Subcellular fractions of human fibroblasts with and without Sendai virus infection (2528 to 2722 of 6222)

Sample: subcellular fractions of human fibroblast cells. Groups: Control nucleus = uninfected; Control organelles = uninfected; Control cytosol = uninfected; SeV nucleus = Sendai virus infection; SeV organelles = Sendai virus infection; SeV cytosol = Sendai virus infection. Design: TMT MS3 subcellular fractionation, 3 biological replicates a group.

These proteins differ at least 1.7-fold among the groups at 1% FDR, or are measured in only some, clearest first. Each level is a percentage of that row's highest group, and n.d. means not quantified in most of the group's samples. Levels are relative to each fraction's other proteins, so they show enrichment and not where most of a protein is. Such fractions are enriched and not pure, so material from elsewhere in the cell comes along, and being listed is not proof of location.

| symbol | protein id | protein name | Control nucleus | Control organelles | Control cytosol | SeV nucleus | SeV organelles | SeV cytosol |
| --- | --- | --- | --- | --- | --- | --- | --- | --- |
| PLEKHM2 | Q8IWE5 | Pleckstrin homology domain-containing family M member 2 | 22 | 35 | 97 | 24 | 45 | 100 |
| SSH1 | Q8WYL5 | Protein phosphatase Slingshot homolog 1 | 22 | 27 | 100 | 21 | 34 | 89 |
| UQCRQ | O14949 | Cytochrome b-c1 complex subunit 8 | 97 | 100 | 18 | 95 | 90 | 17 |
| SWAP70 | Q9UH65 | Switch-associated protein 70 | 24 | 33 | 99 | 25 | 36 | 100 |
| COX20 | Q5RI15 | Cytochrome c oxidase assembly protein COX20, mitochondrial | 82 | 100 | 14 | 61 | 79 | 12 |
| ZNF207 | O43670 | BUB3-interacting and GLEBS motif-containing protein ZNF207 | 81 | 26 | 19 | 100 | 19 | 17 |
| RRAGC | Q9HB90 | Ras-related GTP-binding protein C | 18 | 35 | 100 | 21 | 39 | 91 |
| PSAP | P07602 | Prosaposin | 25 | 100 | 20 | 26 | 85 | 23 |
| EP300 | Q09472 | Histone acetyltransferase p300 | 100 | 21 | 19 | 88 | 25 | 24 |
| UBE2J2 | Q8N2K1 | Ubiquitin-conjugating enzyme E2 J2 | 70 | 100 | 12 | 66 | 94 | 14 |
| NEK3 | P51956 | Serine/threonine-protein kinase Nek3 | 19 | 53 | 89 | 16 | 50 | 100 |
| SEC24A | O95486 | Protein transport protein Sec24A | 27 | 77 | 98 | 28 | 79 | 100 |
| TRIP6 | Q15654 | Thyroid receptor-interacting protein 6 | 26 | 25 | 100 | 25 | 30 | 96 |
| ORC3 | Q9UBD5 | Origin recognition complex subunit 3 | 79 | 28 | 22 | 100 | 24 | 19 |
| GATAD2B | Q8WXI9 | Transcriptional repressor p66-beta | 93 | 20 | 25 | 100 | 19 | 25 |
| RPAP1 | Q9BWH6 | RNA polymerase II-associated protein 1 | 22 | 30 | 99 | 19 | 32 | 100 |
| RBM4 | Q9BWF3 | RNA-binding protein 4 | 100 | 30 | 32 | 94 | 28 | 31 |
| MAN2B1 | O00754 | Lysosomal alpha-mannosidase | 39 | 95 | 26 | 36 | 100 | 29 |
| SRF | P11831 | Serum response factor | 100 | 27 | 39 | 100 | 18 | 42 |
| PCYOX1 | Q9UHG3 | Prenylcysteine oxidase 1 | 88 | 93 | 22 | 82 | 100 | 22 |
| SPART | Q8N0X7 | Spartin | 25 | 56 | 100 | 26 | 60 | 96 |
| PCYT1A | P49585 | Choline-phosphate cytidylyltransferase A | 39 | 25 | 96 | 30 | 25 | 100 |
| LIPA | P38571 | Lysosomal acid lipase/cholesteryl ester hydrolase | 32 | 100 | 19 | 34 | 100 | 21 |
| GTF2E1 | P29083 | General transcription factor IIE subunit 1 | 89 | 26 | 69 | 100 | 24 | 79 |
| COL5A1 | P20908 | Collagen alpha-1(V) chain | 79 | 100 | 28 | 78 | 93 | 30 |
| CENPI | Q92674 | Centromere protein I | 100 | 28 | 19 | 97 | 20 | 19 |
| POM121 | Q96HA1 | Nuclear envelope pore membrane protein POM 121 | 100 | 20 | 16 | 90 | 17 | 14 |
| KDM2A | Q9Y2K7 | Lysine-specific demethylase 2A | 81 | 20 | 21 | 100 | 19 | 17 |
| STX12 | Q86Y82 | Syntaxin-12 | 33 | 100 | 21 | 31 | 93 | 22 |
| SLC12A4 | Q9UP95 | Solute carrier family 12 member 4 | 37 | 100 | 27 | 38 | 96 | 25 |
| FBXO9 | Q9UK97 | F-box only protein 9 | 20 | 34 | 100 | 20 | 31 | 97 |
| PSMC5 | P62195 | 26S proteasome regulatory subunit 8 | 34 | 28 | 97 | 37 | 26 | 100 |
| RAI1 | Q7Z5J4 | Retinoic acid-induced protein 1 | 100 | 28 | 19 | 93 | 24 | 20 |
| GLMN | Q92990 | Glomulin | 27 | 39 | 94 | 28 | 40 | 100 |
| MIPEP | Q99797 | Mitochondrial intermediate peptidase | 83 | 100 | 26 | 78 | 96 | 26 |
| GTF2A1 | P52655 | Transcription initiation factor IIA subunit 1 | 34 | 16 | 99 | 28 | 16 | 100 |
| PSMG4 | Q5JS54 | Proteasome assembly chaperone 4 | 22 | 14 | 100 | 18 | 16 | 85 |
| GNAI3 | P08754 | Guanine nucleotide-binding protein G(i) subunit alpha-3 | 49 | 100 | 18 | 51 | 86 | 19 |
| ENO3 | P13929 | Beta-enolase | 20 | 9 | 100 | 19 | 9 | 90 |
| PCBD1 | P61457 | Pterin-4-alpha-carbinolamine dehydratase | 34 | 15 | 93 | 36 | 14 | 100 |
| AKAP8L | Q9ULX6 | A-kinase anchor protein 8-like | 93 | 24 | 81 | 83 | 21 | 100 |
| DCAF6 | Q58WW2 | DDB1- and CUL4-associated factor 6 | 62 | 26 | 99 | 59 | 26 | 100 |
| CANT1 | Q8WVQ1 | Soluble calcium-activated nucleotidase 1 | 48 | 100 | 19 | 41 | 86 | 19 |
| ZFP91 | Q96JP5 | E3 ubiquitin-protein ligase ZFP91 | 100 | 18 | 26 | 96 | 19 | 25 |
| CDH2 | P19022 | Cadherin-2 | 67 | 93 | 19 | 70 | 100 | 21 |
| EFNB2 | P52799 | Ephrin-B2 | 60 | 97 | 26 | 60 | 100 | 22 |
| CSDE1 | O75534 | Cold shock domain-containing protein E1 | 32 | 46 | 100 | 31 | 47 | 92 |
| DHX38 | Q92620 | Pre-mRNA-splicing factor ATP-dependent RNA helicase PRP16 | 99 | 28 | 59 | 100 | 25 | 65 |
| SOWAHC | Q53LP3 | Ankyrin repeat domain-containing protein SOWAHC | 22 | 35 | 100 | 23 | 38 | 84 |
| HDDC3 | Q8N4P3 | Guanosine-3',5'-bis(diphosphate) 3'-pyrophosphohydrolase MESH1 | 16 | 15 | 95 | 15 | 15 | 100 |
| N4BP1 | O75113 | NEDD4-binding protein 1 | 23 | 21 | 85 | 28 | 27 | 100 |
| CUL4B | Q13620 | Cullin-4B | 80 | 30 | 92 | 89 | 29 | 100 |
| SP100 | P23497 | Nuclear autoantigen Sp-100 | 89 | 24 | 70 | 100 | 20 | 88 |
| TOM1L2 | Q6ZVM7 | TOM1-like protein 2 | 25 | 41 | 100 | 25 | 40 | 90 |
| FAF2 | Q96CS3 | FAS-associated factor 2 | 79 | 100 | 24 | 76 | 96 | 21 |
| RUVBL1 | Q9Y265 | RuvB-like 1 | 44 | 30 | 99 | 47 | 29 | 100 |
| UBE2D3 | P61077 | Ubiquitin-conjugating enzyme E2 D3 | 17 | 21 | 88 | 14 | 20 | 100 |
| FAR1 | Q8WVX9 | Fatty acyl-CoA reductase 1 | 68 | 100 | 26 | 66 | 98 | 28 |
| PSEN1 | P49768 | Presenilin-1 | 53 | 72 | 20 | 59 | 100 | 21 |
| MBOAT7 | Q96N66 | Membrane-bound acylglycerophosphatidylinositol O-acyltransferase MBOAT7 | 77 | 100 | 21 | 83 | 83 | 23 |
| RHOC | P08134 | Rho-related GTP-binding protein RhoC | 19 | 26 | 100 | 20 | 28 | 94 |
| PDHX | O00330 | Pyruvate dehydrogenase protein X component, mitochondrial | 82 | 100 | 24 | 78 | 91 | 24 |
| DHX15 | O43143 | ATP-dependent RNA helicase DHX15 | 74 | 29 | 86 | 76 | 25 | 100 |
| DOCK10 | Q96BY6 | Dedicator of cytokinesis protein 10 | 70 | 100 | 27 | 63 | 100 | 28 |
| RBMXL3 | Q8N7X1 | RNA-binding motif protein, X-linked-like-3 | 100 | 35 | 15 | 96 | 15 | 10 |
| ZNFX1 | Q9P2E3 | NFX1-type zinc finger-containing protein 1 | 25 | 33 | 47 | 40 | 73 | 100 |
| PYGO2 | Q9BRQ0 | Pygopus homolog 2 | 94 | 20 | 65 | 100 | 20 | 69 |
| ADAMTS1 | Q9UHI8 | A disintegrin and metalloproteinase with thrombospondin motifs 1 | 34 | 100 | 39 | 21 | 75 | 35 |
| SUZ12 | Q15022 | Polycomb protein SUZ12 | 100 | 19 | 17 | 87 | 15 | 16 |
| EXTL2 | Q9UBQ6 | Exostosin-like 2 | 46 | 100 | 24 | 45 | 97 | 17 |
| IFT25 | Q9Y547 | Intraflagellar transport protein 25 homolog | 7 | 6 | 93 | 8 | 6 | 100 |
| DCAF8 | Q5TAQ9 | DDB1- and CUL4-associated factor 8 | 29 | 20 | 92 | 37 | 21 | 100 |
| WASHC2C | Q9Y4E1 | WASH complex subunit 2C | 24 | 60 | 100 | 23 | 77 | 93 |
| RALB | P11234 | Ras-related protein Ral-B | 63 | 98 | 30 | 61 | 100 | 29 |
| LAMTOR3 | Q9UHA4 | Ragulator complex protein LAMTOR3 | 42 | 83 | 17 | 42 | 100 | 19 |
| MYL9 | P24844 | Myosin regulatory light polypeptide 9 | 61 | 23 | 98 | 57 | 30 | 100 |
| TRMT6 | Q9UJA5 | tRNA (adenine(58)-N(1))-methyltransferase non-catalytic subunit TRM6 | 100 | 33 | 82 | 96 | 28 | 93 |
| NRAS | P01111 | GTPase NRas | 49 | 100 | 21 | 48 | 98 | 22 |
| SUMO1 | P63165 | Small ubiquitin-related modifier 1 | 100 | 20 | 38 | 88 | 21 | 32 |
| HSBP1 | O75506 | Heat shock factor-binding protein 1 | 26 | 28 | 100 | 26 | 31 | 98 |
| FUT8 | Q9BYC5 | Alpha-(1,6)-fucosyltransferase | 51 | 100 | 21 | 50 | 92 | 21 |
| DPF3 | Q92784 | Zinc finger protein DPF3 | 100 | 19 | 11 | 80 | 11 | 10 |
| TCF20 | Q9UGU0 | Transcription factor 20 | 100 | 27 | 24 | 90 | 21 | 26 |
| ATPAF2 | Q8N5M1 | ATP synthase mitochondrial F1 complex assembly factor 2 | 91 | 100 | 21 | 69 | 87 | 20 |
| CENPB | P07199 | Major centromere autoantigen B | 95 | 22 | 24 | 100 | 21 | 19 |
| NUB1 | Q9Y5A7 | NEDD8 ultimate buster 1 | 23 | 25 | 81 | 25 | 26 | 100 |
| ZFAND6 | Q6FIF0 | AN1-type zinc finger protein 6 | 17 | 23 | 100 | 19 | 26 | 97 |
| BCR | P11274 | Breakpoint cluster region protein | 19 | 44 | 100 | 20 | 45 | 83 |
| ANKRD52 | Q8NB46 | Serine/threonine-protein phosphatase 6 regulatory ankyrin repeat subunit C | 23 | 32 | 100 | 21 | 33 | 99 |
| TRIM5 | Q9C035 | Tripartite motif-containing protein 5 | 16 | 29 | 82 | 15 | 31 | 100 |
| HERC1 | Q15751 | Probable E3 ubiquitin-protein ligase HERC1 | 21 | 39 | 96 | 19 | 36 | 100 |
| ASAH1 | Q13510 | Acid ceramidase | 36 | 100 | 24 | 34 | 97 | 24 |
| TRMT10A | Q8TBZ6 | tRNA methyltransferase 10 homolog A | 42 | 22 | 95 | 34 | 25 | 100 |
| TMEM192 | Q8IY95 | Transmembrane protein 192 | 29 | 100 | 9 | 29 | 84 | 10 |
| MRPL18 | Q9H0U6 | Large ribosomal subunit protein uL18m | 73 | 100 | 26 | 65 | 81 | 21 |
| CTNNA1 | P35221 | Catenin alpha-1 | 69 | 94 | 31 | 69 | 100 | 31 |
| SEPTIN4 | O43236 | Septin-4 | 84 | 84 | 22 | 70 | 100 | 23 |
| USP40 | Q9NVE5 | Ubiquitin carboxyl-terminal hydrolase 40 | 17 | 30 | 92 | 18 | 33 | 100 |
| RPA3 | P35244 | Replication protein A 14 kDa subunit | 100 | 24 | 98 | 88 | 24 | 99 |
| APEX1 | P27695 | DNA repair nuclease/redox regulator APEX1 | 92 | 26 | 38 | 100 | 25 | 36 |
| GOSR1 | O95249 | Golgi SNAP receptor complex member 1 | 50 | 100 | 24 | 39 | 84 | 21 |
| GTF2A2 | P52657 | Transcription initiation factor IIA subunit 2 | 34 | 13 | 100 | 29 | 17 | 95 |
| CISD3 | P0C7P0 | CDGSH iron-sulfur domain-containing protein 3, mitochondrial | 68 | 100 | 18 | 67 | 82 | 16 |
| DNAJC10 | Q8IXB1 | DnaJ homolog subfamily C member 10 | 81 | 100 | 29 | 74 | 98 | 33 |
| SEC61A1 | P61619 | Protein transport protein Sec61 subunit alpha isoform 1 | 79 | 95 | 23 | 82 | 100 | 21 |
| COPZ1 | P61923 | Coatomer subunit zeta-1 | 20 | 27 | 100 | 23 | 34 | 72 |
| WDR70 | Q9NW82 | WD repeat-containing protein 70 | 68 | 30 | 99 | 65 | 29 | 100 |
| LACTB | P83111 | Serine beta-lactamase-like protein LACTB, mitochondrial | 77 | 100 | 24 | 78 | 88 | 23 |
| MEN1 | O00255 | Menin | 100 | 22 | 19 | 83 | 16 | 21 |
| PSMD11 | O00231 | 26S proteasome non-ATPase regulatory subunit 11 | 44 | 29 | 100 | 42 | 28 | 91 |
| GINM1 | Q9NU53 | Glycoprotein integral membrane protein 1 | 30 | 65 | 16 | 43 | 100 | 21 |
| MPST | P25325 | 3-mercaptopyruvate sulfurtransferase | 27 | 33 | 100 | 27 | 30 | 98 |
| CRTAP | O75718 | Cartilage-associated protein | 80 | 100 | 29 | 77 | 95 | 29 |
| SUCLG1 | P53597 | Succinate--CoA ligase [ADP/GDP-forming] subunit alpha, mitochondrial | 69 | 100 | 26 | 63 | 88 | 26 |
| ACSL1 | P33121 | Long-chain-fatty-acid--CoA ligase 1 | 73 | 100 | 26 | 71 | 89 | 24 |
| RAMAC | Q9BTL3 | RNA guanine-N7 methyltransferase activating subunit | 92 | 22 | 37 | 100 | 19 | 36 |
| TPCN1 | Q9ULQ1 | Two pore channel protein 1 | 42 | 83 | 15 | 37 | 100 | 15 |
| EEF2K | O00418 | Eukaryotic elongation factor 2 kinase | 17 | 15 | 100 | 16 | 16 | 84 |
| NOP14 | P78316 | Nucleolar protein 14 | 100 | 25 | 23 | 88 | 22 | 20 |
| PIEZO1 | Q92508 | Piezo-type mechanosensitive ion channel component 1 | 100 | 96 | 18 | 87 | 95 | 20 |
| WDR5 | P61964 | WD repeat-containing protein 5 | 100 | 24 | 30 | 91 | 19 | 29 |
| YEATS2 | Q9ULM3 | YEATS domain-containing protein 2 | 100 | 34 | 24 | 90 | 32 | 24 |
| PSMB4 | P28070 | Proteasome subunit beta type-4 | 25 | 22 | 78 | 24 | 20 | 100 |
| FKBP15 | Q5T1M5 | FK506-binding protein 15 | 31 | 89 | 33 | 29 | 100 | 30 |
| EXOG | Q9Y2C4 | Nuclease EXOG, mitochondrial | 82 | 100 | 16 | 72 | 84 | 19 |
| FITM2 | Q8N6M3 | Acyl-coenzyme A diphosphatase FITM2 | 48 | 100 | 13 | 66 | 58 | 9 |
| DARS2 | Q6PI48 | Aspartate--tRNA ligase, mitochondrial | 73 | 100 | 26 | 70 | 98 | 28 |
| CYP20A1 | Q6UW02 | Cytochrome P450 20A1 | 76 | 100 | 26 | 81 | 95 | 25 |
| PLEKHF2 | Q9H8W4 | Pleckstrin homology domain-containing family F member 2 | 25 | 45 | 98 | 23 | 42 | 100 |
| RARS2 | Q5T160 | Probable arginine--tRNA ligase, mitochondrial | 64 | 100 | 26 | 61 | 92 | 27 |
| DNAJB4 | Q9UDY4 | DnaJ homolog subfamily B member 4 | 29 | 36 | 100 | 31 | 35 | 96 |
| SNRK | Q9NRH2 | SNF-related serine/threonine-protein kinase | 22 | 36 | 100 | 21 | 37 | 95 |
| TMA16 | Q96EY4 | Translation machinery-associated protein 16 | 100 | 25 | 30 | 94 | 25 | 26 |
| RBM8A | Q9Y5S9 | RNA-binding protein 8A | 91 | 32 | 100 | 91 | 27 | 94 |
| ETV3 | P41162 | ETS translocation variant 3 | 42 | 17 | 35 | 100 | 23 | 49 |
| SACM1L | Q9NTJ5 | Phosphatidylinositol-3-phosphatase SAC1 | 62 | 100 | 25 | 65 | 89 | 27 |
| TENT2 | Q6PIY7 | Poly(A) RNA polymerase GLD2 | 74 | 19 | 18 | 100 | 16 | 19 |
| COG5 | Q9UP83 | Conserved oligomeric Golgi complex subunit 5 | 29 | 54 | 98 | 28 | 57 | 100 |
| ETS2 | P15036 | Protein C-ets-2 | 57 | 14 | 63 | 55 | 21 | 100 |
| PBXIP1 | Q96AQ6 | Pre-B-cell leukemia transcription factor-interacting protein 1 | 62 | 100 | 28 | 63 | 94 | 25 |
| HIKESHI | Q53FT3 | Protein Hikeshi | 20 | 27 | 100 | 22 | 30 | 99 |
| ARF6 | P62330 | ADP-ribosylation factor 6 | 68 | 100 | 21 | 64 | 88 | 19 |
| TRMT61A | Q96FX7 | tRNA (adenine(58)-N(1))-methyltransferase catalytic subunit TRMT61A | 100 | 30 | 91 | 95 | 24 | 93 |
| MRPS27 | Q92552 | Small ribosomal subunit protein mS27 | 85 | 100 | 23 | 82 | 93 | 21 |
| STK39 | Q9UEW8 | STE20/SPS1-related proline-alanine-rich protein kinase | 21 | 32 | 92 | 24 | 34 | 100 |
| KNOP1 | Q1ED39 | Lysine-rich nucleolar protein 1 | 100 | 29 | 22 | 94 | 23 | 23 |
| MTA3 | Q9BTC8 | Metastasis-associated protein MTA3 | 83 | 24 | 24 | 100 | 21 | 22 |
| NR2C2 | P49116 | Nuclear receptor subfamily 2 group C member 2 | 97 | 24 | 29 | 100 | 25 | 29 |
| DNAJC7 | Q99615 | DnaJ homolog subfamily C member 7 | 32 | 28 | 100 | 31 | 33 | 92 |
| CCDC167 | Q9P0B6 | Coiled-coil domain-containing protein 167 | 85 | 100 | 19 | 86 | 94 | 18 |
| NELFCD | Q8IXH7 | Negative elongation factor C/D | 100 | 29 | 25 | 97 | 20 | 29 |
| SMAP2 | Q8WU79 | Stromal membrane-associated protein 2 | 23 | 43 | 100 | 23 | 44 | 96 |
| MTCH1 | Q9NZJ7 | Mitochondrial carrier homolog 1 | 67 | 94 | 24 | 62 | 100 | 23 |
| SLU7 | O95391 | Pre-mRNA-splicing factor SLU7 | 100 | 18 | 24 | 82 | 18 | 21 |
| VPS39 | Q96JC1 | Vam6/Vps39-like protein | 35 | 100 | 24 | 35 | 88 | 24 |
| POLR2C | P19387 | DNA-directed RNA polymerase II subunit RPB3 | 100 | 30 | 92 | 93 | 29 | 96 |
| RUNX1 | Q01196 | Runt-related transcription factor 1 | 100 | 19 | 18 | 88 | 17 | 16 |
| DSEL | Q8IZU8 | Dermatan-sulfate epimerase-like protein | 48 | 100 | 23 | 42 | 91 | 23 |
| SUDS3 | Q9H7L9 | Sin3 histone deacetylase corepressor complex component SDS3 | 92 | 18 | 20 | 100 | 17 | 23 |
| NES | P48681 | Nestin | 76 | 26 | 100 | 72 | 31 | 87 |
| RRAGB | Q5VZM2 | Ras-related GTP-binding protein B | 22 | 58 | 100 | 20 | 53 | 92 |
| RAB13 | P51153 | Ras-related protein Rab-13 | 61 | 100 | 22 | 53 | 93 | 20 |
| ATP6V1D | Q9Y5K8 | V-type proton ATPase subunit D | 26 | 48 | 100 | 25 | 56 | 93 |
| SEPSECS | Q9HD40 | O-phosphoseryl-tRNA(Sec) selenium transferase | 24 | 34 | 87 | 15 | 23 | 100 |
| FAM118A | Q9NWS6 | Protein FAM118A | 24 | 26 | 84 | 20 | 30 | 100 |
| MRPS28 | Q9Y2Q9 | Small ribosomal subunit protein bS1m | 75 | 100 | 27 | 68 | 87 | 24 |
| IREB2 | P48200 | Iron-responsive element-binding protein 2 | 21 | 33 | 82 | 23 | 32 | 100 |
| SFXN1 | Q9H9B4 | Sideroflexin-1 | 81 | 100 | 19 | 76 | 84 | 23 |
| KPNA3 | O00505 | Importin subunit alpha-4 | 31 | 28 | 95 | 30 | 29 | 100 |
| MED28 | Q9H204 | Mediator of RNA polymerase II transcription subunit 28 | 100 | 22 | 45 | 94 | 18 | 46 |
| C18orf32 | Q8TCD1 | UPF0729 protein C18orf32 | 70 | 100 | 15 | 73 | 74 | 12 |
| GLTP | Q9NZD2 | Glycolipid transfer protein | 24 | 52 | 97 | 24 | 49 | 100 |
| TM9SF4 | Q92544 | Transmembrane 9 superfamily member 4 | 33 | 100 | 17 | 39 | 75 | 17 |
| GET1 | O00258 | Guided entry of tail-anchored proteins factor 1 | 73 | 100 | 16 | 76 | 96 | 11 |
| WAC | Q9BTA9 | WW domain-containing adapter protein with coiled-coil | 82 | 22 | 27 | 100 | 22 | 25 |
| ZBTB1 | Q9Y2K1 | Zinc finger and BTB domain-containing protein 1 | 100 | 28 | 26 | 99 | 24 | 24 |
| MTHFD1L | Q6UB35 | Monofunctional C1-tetrahydrofolate synthase, mitochondrial | 72 | 100 | 27 | 71 | 85 | 25 |
| RAB30 | Q15771 | Ras-related protein Rab-30 | 46 | 100 | 27 | 45 | 90 | 21 |
| RIC8B | Q9NVN3 | Chaperone Ric-8B | 18 | 27 | 100 | 18 | 28 | 83 |
| TYMS | P04818 | Thymidylate synthase | 27 | 35 | 98 | 30 | 41 | 100 |
| PTPN1 | P18031 | Tyrosine-protein phosphatase non-receptor type 1 | 72 | 92 | 30 | 72 | 100 | 29 |
| FNBP1 | Q96RU3 | Formin-binding protein 1 | 23 | 49 | 100 | 26 | 58 | 98 |
| TMOD1 | P28289 | Tropomodulin-1 | 34 | 19 | 98 | 33 | 23 | 100 |
| GRPEL2 | Q8TAA5 | GrpE protein homolog 2, mitochondrial | 63 | 100 | 22 | 67 | 82 | 23 |
| TNFRSF10B | O14763 | Tumor necrosis factor receptor superfamily member 10B | 35 | 53 | 19 | 47 | 100 | 14 |
| PYCARD | Q9ULZ3 | Apoptosis-associated speck-like protein containing a CARD | 21 | 22 | 100 | 21 | 25 | 95 |
| TGOLN2 | O43493 | Trans-Golgi network integral membrane protein 2 | 29 | 100 | 23 | 29 | 96 | 20 |
| MED29 | Q9NX70 | Mediator of RNA polymerase II transcription subunit 29 | 100 | 26 | 89 | 92 | 24 | 77 |
| BTAF1 | O14981 | TATA-binding protein-associated factor 172 | 95 | 30 | 78 | 100 | 28 | 87 |
| MAN1A1 | P33908 | Mannosyl-oligosaccharide 1,2-alpha-mannosidase IA | 44 | 100 | 20 | 47 | 93 | 23 |
| PBLD | P30039 | Phenazine biosynthesis-like domain-containing protein | 18 | 25 | 100 | 17 | 22 | 94 |
| NCBP3 | Q53F19 | Nuclear cap-binding protein subunit 3 | 100 | 28 | 32 | 98 | 25 | 31 |
| CPT2 | P23786 | Carnitine O-palmitoyltransferase 2, mitochondrial | 70 | 89 | 22 | 64 | 100 | 22 |
| KIF13B | Q9NQT8 | Kinesin-like protein KIF13B | 26 | 39 | 96 | 27 | 44 | 100 |
| RICTOR | Q6R327 | Rapamycin-insensitive companion of mTOR | 30 | 91 | 99 | 29 | 87 | 100 |